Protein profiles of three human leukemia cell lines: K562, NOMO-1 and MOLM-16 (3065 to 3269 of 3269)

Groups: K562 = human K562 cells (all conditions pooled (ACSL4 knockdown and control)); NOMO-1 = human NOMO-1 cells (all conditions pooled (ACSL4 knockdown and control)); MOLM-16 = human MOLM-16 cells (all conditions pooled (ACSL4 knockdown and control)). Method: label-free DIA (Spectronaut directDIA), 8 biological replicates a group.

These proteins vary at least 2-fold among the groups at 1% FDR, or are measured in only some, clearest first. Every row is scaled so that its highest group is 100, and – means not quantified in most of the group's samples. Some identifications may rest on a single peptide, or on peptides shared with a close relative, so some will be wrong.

| gene | description | K562 | NOMO-1 | MOLM-16 |
| --- | --- | --- | --- | --- |
| MYLK3 | Myosin light chain kinase 3 | 100 | 40 | – |
| ZSCAN26 | Zinc finger and SCAN domain-containing protein 26 | 100 | 45 | 65 |
| NABP1 | SOSS complex subunit B2 | 100 | 39 | 89 |
| EBP | 3-beta-hydroxysteroid-Delta(8),Delta(7)-isomerase | 60 | 100 | 38 |
| UNC13B | Protein unc-13 homolog B | 100 | 37 | 78 |
| ZNF276 | Zinc finger protein 276 | 45 | 58 | 100 |
| PLP2 | Proteolipid protein 2 | – | 100 | 18 |
| TNFAIP8L1 | Tumor necrosis factor alpha-induced protein 8-like protein 1 | 46 | 58 | 100 |
| RFXANK | DNA-binding protein RFXANK | 48 | 43 | 100 |
| TOM1 | Target of Myb1 membrane trafficking protein | 50 | 100 | 74 |
| SNAPC1 | snRNA-activating protein complex subunit 1 | 40 | 70 | 100 |
| ICAM5 | Intercellular adhesion molecule 5 | 30 | – | 100 |
| TWSG1 | Twisted gastrulation protein homolog 1 | 78 | 42 | 100 |
| LPIN1 | Phosphatidate phosphatase LPIN1 | 96 | 100 | 28 |
| CSNK1G2 | Casein kinase I isoform gamma-2 | 61 | 100 | 42 |
| NECTIN1 | Nectin-1 | – | 100 | 25 |
| ACTB | Actin, cytoplasmic 1 | 42 | 100 | 42 |
| ZNF277 | Zinc finger protein 277 | 100 | 41 | – |
| LMBRD1 | Lysosomal cobalamin transport escort protein LMBD1 | 100 | 81 | 44 |
| ABT1 | Activator of basal transcription 1 | 100 | 47 | 45 |
| RNASE1 | Ribonuclease pancreatic | 25 | – | 100 |
| SLC39A8 | Metal cation symporter ZIP8 | 100 | 33 | 92 |
| FBXL8 | F-box/LRR-repeat protein 8 | 100 | 38 | – |
| YJU2B | Probable splicing factor YJU2B | 45 | 40 | 100 |
| FCHO1 | F-BAR domain only protein 1 | 65 | 100 | 50 |
| ALDH1L2 | Mitochondrial 10-formyltetrahydrofolate dehydrogenase | 100 | 37 | – |
| TOPORS | E3 ubiquitin-protein ligase Topors | 90 | 40 | 100 |
| NATD1 | Protein NATD1 | 55 | 100 | 50 |
| KIF3A | Kinesin-like protein KIF3A | 100 | 35 | 75 |
| PIK3C2B | Phosphatidylinositol 4-phosphate 3-kinase C2 domain-containing subunit beta | 100 | 49 | 78 |
| FRY | Protein furry homolog | 47 | 100 | 39 |
| NOTCH2 | Neurogenic locus notch homolog protein 2 | – | 48 | 100 |
| B3GALNT1 | UDP-GalNAc:beta-1,3-N-acetylgalactosaminyltransferase 1 | – | 100 | 23 |
| STARD3 | StAR-related lipid transfer protein 3 | 100 | 70 | 49 |
| SIMC1 | SUMO-interacting motif-containing protein 1 | 100 | 41 | – |
| MDP1 | Magnesium-dependent phosphatase 1 | 40 | 100 | 61 |
| HEMK2 | Methyltransferase HEMK2 | 100 | – | 35 |
| CCDC18 | Coiled-coil domain-containing protein 18 | 40 | 89 | 100 |
| CMC2 | COX assembly mitochondrial protein 2 homolog | 100 | 40 | 38 |
| VKORC1 | Vitamin K epoxide reductase complex subunit 1 | 29 | 52 | 100 |
| DENND3 | DENN domain-containing protein 3 | 69 | 100 | 26 |
| GLCE | D-glucuronyl C5-epimerase | 100 | – | 44 |
| NUDT4 | Diphosphoinositol polyphosphate phosphohydrolase 2 | 100 | 46 | 57 |
| APBB1IP | Amyloid beta A4 precursor protein-binding family B member 1-interacting protein | 40 | 100 | 38 |
| SLC25A30 | Kidney mitochondrial carrier protein 1 | 32 | 100 | 79 |
| RAB20 | Ras-related protein Rab-20 | 48 | 100 | – |
| SFMBT1 | Scm-like with four MBT domains protein 1 | 45 | 46 | 100 |
| GFER | FAD-linked sulfhydryl oxidase ALR | 100 | 91 | 47 |
| SPRYD3 | SPRY domain-containing protein 3 | 40 | 81 | 100 |
| CASP4 | Caspase-4 | – | 47 | 100 |
| COX17 | Cytochrome c oxidase copper chaperone | 91 | 100 | 28 |
| JMJD7 | Bifunctional peptidase and (3S)-lysyl hydroxylase JMJD7 | 44 | 84 | 100 |
| ZNF584 | Zinc finger protein 584 | – | 50 | 100 |
| JMJD4 | 2-oxoglutarate and iron-dependent oxygenase JMJD4 | 100 | 78 | 35 |
| PDE6D | Retinal rod rhodopsin-sensitive cGMP 3',5'-cyclic phosphodiesterase subunit delta | 38 | 100 | 55 |
| METTL2A | tRNA N(3)-cytidine methyltransferase METTL2A | 100 | 52 | 42 |
| C11orf98 | Uncharacterized protein C11orf98 | 100 | 49 | 52 |
| CR1 | Complement receptor type 1 | 47 | 96 | 100 |
| NEXMIF | Neurite extension and migration factor | 100 | 40 | 65 |
| GTF2A2 | Transcription initiation factor IIA subunit 2 | 53 | 49 | 100 |
| RUFY2 | RUN and FYVE domain-containing protein 2 | 100 | – | 44 |
| PLEKHA3 | Pleckstrin homology domain-containing family A member 3 | 41 | 64 | 100 |
| MCM10 | Protein MCM10 homolog | 100 | 49 | 54 |
| CDK10 | Cyclin-dependent kinase 10 | 48 | 100 | 56 |
| SH2B1 | SH2B adapter protein 1 | 100 | 49 | 52 |
| H1-0 | Histone H1.0 | – | 43 | 100 |
| STXBP4 | Syntaxin-binding protein 4 | 100 | 48 | 45 |
| SCAMP4 | Secretory carrier-associated membrane protein 4 | 100 | 42 | 31 |
| GPS2 | G protein pathway suppressor 2 | 47 | 100 | 58 |
| GPRC5C | G-protein coupled receptor family C group 5 member C | 100 | 32 | – |
| SLC7A11 | Cystine/glutamate transporter | 62 | 100 | 38 |
| FYN | Tyrosine-protein kinase Fyn | 100 | 45 | – |
| RAB28 | Ras-related protein Rab-28 | 63 | 100 | 45 |
| SCNM1 | Sodium channel modifier 1 | 100 | 32 | 44 |
| LATS1 | Serine/threonine-protein kinase LATS1 | 100 | 59 | 38 |
| SHC2 | SHC-transforming protein 2 | 100 | 45 | 62 |
| FER | Tyrosine-protein kinase Fer | 100 | 63 | 50 |
| NAA11 | N-alpha-acetyltransferase 11 | 42 | 100 | – |
| DEPTOR | DEP domain-containing mTOR-interacting protein | – | 34 | 100 |
| IGFBP7 | Insulin-like growth factor-binding protein 7 | – | 100 | 45 |
| RHOF | Rho-related GTP-binding protein RhoF | – | 45 | 100 |
| TYSND1 | Peroxisomal leader peptide-processing protease | – | 100 | 45 |
| IER3IP1 | Immediate early response 3-interacting protein 1 | 70 | 100 | 38 |
| KEL | Kell blood group glycoprotein | 100 | – | 45 |
| GLT8D1 | Glycosyltransferase 8 domain-containing protein 1 | 48 | 71 | 100 |
| C9orf72 | Guanine nucleotide exchange factor C9orf72 | 100 | – | 49 |
| TIMM17A | Mitochondrial import inner membrane translocase subunit Tim17-A | 100 | 70 | 42 |
| SVBP | Small vasohibin-binding protein | 51 | 38 | 100 |
| DYNLL2 | Dynein light chain 2, cytoplasmic | 100 | 76 | 43 |
| BRWD3 | Bromodomain and WD repeat-containing protein 3 | 100 | 39 | 42 |
| PAIP2 | Polyadenylate-binding protein-interacting protein 2 | 100 | 100 | 46 |
| RGS19 | Regulator of G-protein signaling 19 | 51 | 100 | 49 |
| TUBGCP5 | Gamma-tubulin complex component 5 | 83 | 47 | 100 |
| POTEF | POTE ankyrin domain family member F | 42 | 100 | 56 |
| HRAS | GTPase HRas | 56 | 100 | 41 |
| SNAPC3 | snRNA-activating protein complex subunit 3 | 35 | 62 | 100 |
| GABPB1 | GA-binding protein subunit beta-1 | 76 | 41 | 100 |
| MTMR8 | Phosphatidylinositol-3,5-bisphosphate 3-phosphatase MTMR8 | 46 | 74 | 100 |
| ZNF267 | Zinc finger protein 267 | 43 | 56 | 100 |
| DPCD | Protein DPCD | 45 | 100 | 73 |
| PHF2 | Lysine-specific demethylase PHF2 | 49 | 100 | 73 |
| TMEM222 | Transmembrane protein 222 | 71 | 35 | 100 |
| ZNF579 | Zinc finger protein 579 | 100 | 46 | 85 |
| FAAP100 | Fanconi anemia core complex-associated protein 100 | 100 | – | 46 |
| ZNF214 | Zinc finger protein 214 | – | 50 | 100 |
| MIEF2 | Mitochondrial dynamics protein MID49 | 100 | 46 | 60 |
| BRIP1 | Fanconi anemia group J protein | 57 | 100 | 37 |
| ENSEMBL:ENSBTAP00000024462 | taurus) 47 kDa protein | 47 | 100 | 71 |
| ITPKC | Inositol-trisphosphate 3-kinase C | 100 | 45 | 58 |
| TMEM258 | Dolichyl-diphosphooligosaccharide--protein glycosyltransferase subunit TMEM258 | 39 | 100 | 54 |
| MSH5 | MutS protein homolog 5 | 37 | 100 | 41 |
| C9orf40 | Uncharacterized protein C9orf40 | 47 | – | 100 |
| TRAPPC6A | Trafficking protein particle complex subunit 6A | 100 | 62 | 46 |
| GTF3C6 | General transcription factor 3C polypeptide 6 | 100 | 44 | 69 |
| CSGALNACT2 | Chondroitin sulfate N-acetylgalactosaminyltransferase 2 | 74 | 100 | 35 |
| FOXRED2 | FAD-dependent oxidoreductase domain-containing protein 2 | 50 | 82 | 100 |
| RSAD1 | Radical S-adenosyl methionine domain-containing protein 1, mitochondrial | 63 | 40 | 100 |
| TMED2 | Transmembrane emp24 domain-containing protein 2 | 45 | 100 | 61 |
| UBE2D2 | Ubiquitin-conjugating enzyme E2 D2 | 100 | 63 | 48 |
| SKI | Ski oncogene | 100 | 47 | 73 |
| UBE2C | Ubiquitin-conjugating enzyme E2 C | – | 49 | 100 |
| HNMT | Histamine N-methyltransferase | 46 | 100 | – |
| SNAP47 | Synaptosomal-associated protein 47 | 100 | 48 | 93 |
| DBI | Acyl-CoA-binding protein | 46 | 100 | 53 |
| HELZ2 | 3'-5' exoribonuclease HELZ2 | 43 | 100 | – |
| TUBB3 | Tubulin beta-3 chain | 85 | 42 | 100 |
| ALKBH2 | DNA oxidative demethylase ALKBH2 | 100 | 52 | 48 |
| FMNL3 | Formin-like protein 3 | 100 | 44 | – |
| ELP5 | Elongator complex protein 5 | 100 | 71 | 40 |
| RNF5 | E3 ubiquitin-protein ligase RNF5 | 100 | 67 | 49 |
| SEMA7A | Semaphorin-7A | 37 | 92 | 100 |
| HMSD | Serpin-like protein HMSD | 100 | 64 | 40 |
| PUDP | Pseudouridine-5'-phosphatase | 100 | 94 | 43 |
| OTUD5 | OTU domain-containing protein 5 | 58 | 48 | 100 |
| MAFF | Transcription factor MafF | 44 | 100 | – |
| RBBP9 | Serine hydrolase RBBP9 | 83 | 49 | 100 |
| TEAD4 | Transcriptional enhancer factor TEF-3 | 42 | – | 100 |
| FAM53C | Protein FAM53C | 100 | 74 | 45 |
| SUPT3H | Transcription initiation protein SPT3 homolog | 100 | 62 | 47 |
| GCSH | Glycine cleavage system H protein, mitochondrial | 100 | 49 | 55 |
| IGF1R | Insulin-like growth factor 1 receptor | 42 | 100 | 54 |
| PPT2 | Lysosomal thioesterase PPT2 | 100 | 41 | 95 |
| CFLAR | CASP8 and FADD-like apoptosis regulator | 43 | 53 | 100 |
| FUT11 | GDP-fucose protein O-fucosyltransferase 4 | 45 | – | 100 |
| SREK1IP1 | Protein SREK1IP1 | 100 | – | 47 |
| MBNL1 | Muscleblind-like protein 1 | 48 | 94 | 100 |
| TBC1D14 | TBC1 domain family member 14 | 100 | 42 | – |
| POMGNT1 | Protein O-linked-mannose beta-1,2-N-acetylglucosaminyltransferase 1 | – | 100 | 43 |
| JTB | Protein JTB | 47 | 67 | 100 |
| CDR2 | Cerebellar degeneration-related protein 2 | 47 | – | 100 |
| ST3GAL1 | CMP-N-acetylneuraminate-beta-galactosamide-alpha-2,3-sialyltransferase 1 | 49 | 100 | 73 |
| PHF1 | PHD finger protein 1 | 88 | 48 | 100 |
| SH3PXD2A | SH3 and PX domain-containing protein 2A | – | 44 | 100 |
| GIPC3 | PDZ domain-containing protein GIPC3 | 45 | 100 | – |
| RAB3C | Ras-related protein Rab-3C | – | 49 | 100 |
| DYNLT3 | Dynein light chain Tctex-type 3 | 49 | 100 | 73 |
| DGKQ | Diacylglycerol kinase theta | 49 | 100 | – |
| GSDMA | Gasdermin-A | 84 | 50 | 100 |
| LIPA | Lysosomal acid lipase/cholesteryl ester hydrolase | – | 50 | 100 |
| MYG1 | MYG1 exonuclease | – | 71 | 100 |
| COL18A1 | Collagen alpha-1(XVIII) chain | 100 | – | 75 |
| GATA1 | Erythroid transcription factor | 77 | – | 100 |
| STK31 | Serine/threonine-protein kinase 31 | – | 100 | 85 |
| RHAG | Ammonium transporter Rh type A | 93 | – | 100 |
| MAP3K19 | Mitogen-activated protein kinase kinase kinase 19 | 94 | – | 100 |
| SNRPN | Small nuclear ribonucleoprotein-associated protein N | 96 | 100 | – |
| SRGN | Serglycin | – | 100 | – |
| MAGEA1 | Melanoma-associated antigen 1 | 100 | – | – |
| CDKN2A | Cyclin-dependent kinase inhibitor 2A | – | – | 100 |
| AZU1 | Azurocidin | – | 100 | – |
| CLC | Galectin-10 | – | 100 | – |
| PPP1R27 | Protein phosphatase 1 regulatory subunit 27 | – | 100 | – |
| CEBPA | CCAAT/enhancer-binding protein alpha | – | 100 | – |
| HOXA10 | Homeobox protein Hox-A10 | – | 100 | – |
| HLA-DRB1 | HLA class II histocompatibility antigen, DRB1 beta chain | – | 100 | – |
| HLA-DPB1 | HLA class II histocompatibility antigen, DP beta 1 chain | – | 100 | – |
| TP53 | Cellular tumor antigen p53 | – | – | 100 |
| CRABP1 | Cellular retinoic acid-binding protein 1 | – | 100 | – |
| EVI2B | Protein EVI2B | – | 100 | – |
| BCL2 | Apoptosis regulator Bcl-2 | – | 100 | – |
| FNDC1 | Fibronectin type III domain-containing protein 1 | – | 100 | – |
| SERPINB2 | Plasminogen activator inhibitor 2 | – | 100 | – |
| MT1H | Metallothionein-1H | – | 100 | – |
| Tax_Id=9606 |  | 100 | – | – |
| MAGEC2 | Melanoma-associated antigen C2 | 100 | – | – |
| KCTD12 | BTB/POZ domain-containing protein KCTD12 | – | 100 | – |
| CFD | Complement factor D | – | 100 | – |
| RNASE3 | Eosinophil cationic protein | – | 100 | – |
| KBTBD11 | Kelch repeat and BTB domain-containing protein 11 | – | 100 | – |
| BASP1 | Brain acid soluble protein 1 | – | 100 | – |
| CST7 | Cystatin-F | – | – | 100 |
| LAT2 | Linker for activation of T-cells family member 2 | – | 100 | – |
| RHOXF2 | Rhox homeobox family member 2 | 100 | – | – |
| ELANE | Neutrophil elastase | – | 100 | – |
| S100A8 | Protein S100-A8 | – | 100 | – |
| CD70 | CD70 antigen | – | 100 | – |
| PLD4 | 5'-3' exonuclease PLD4 | – | 100 | – |
| MAGEB1 | Melanoma-associated antigen B1 | 100 | – | – |
| FBP1 | Fructose-1,6-bisphosphatase 1 | – | 100 | – |
| HPSE | Heparanase | – | 100 | – |
| MGMT | Methylated-DNA--protein-cysteine methyltransferase | – | – | 100 |
| TSPYL5 | Testis-specific Y-encoded-like protein 5 | 100 | – | – |
| CEBPE | CCAAT/enhancer-binding protein epsilon | – | 100 | – |
| RNASE2 | Non-secretory ribonuclease | – | 100 | – |
| GAGE7/GAGE12F/GAGE12G/… | G antigen 7 | 100 | – | – |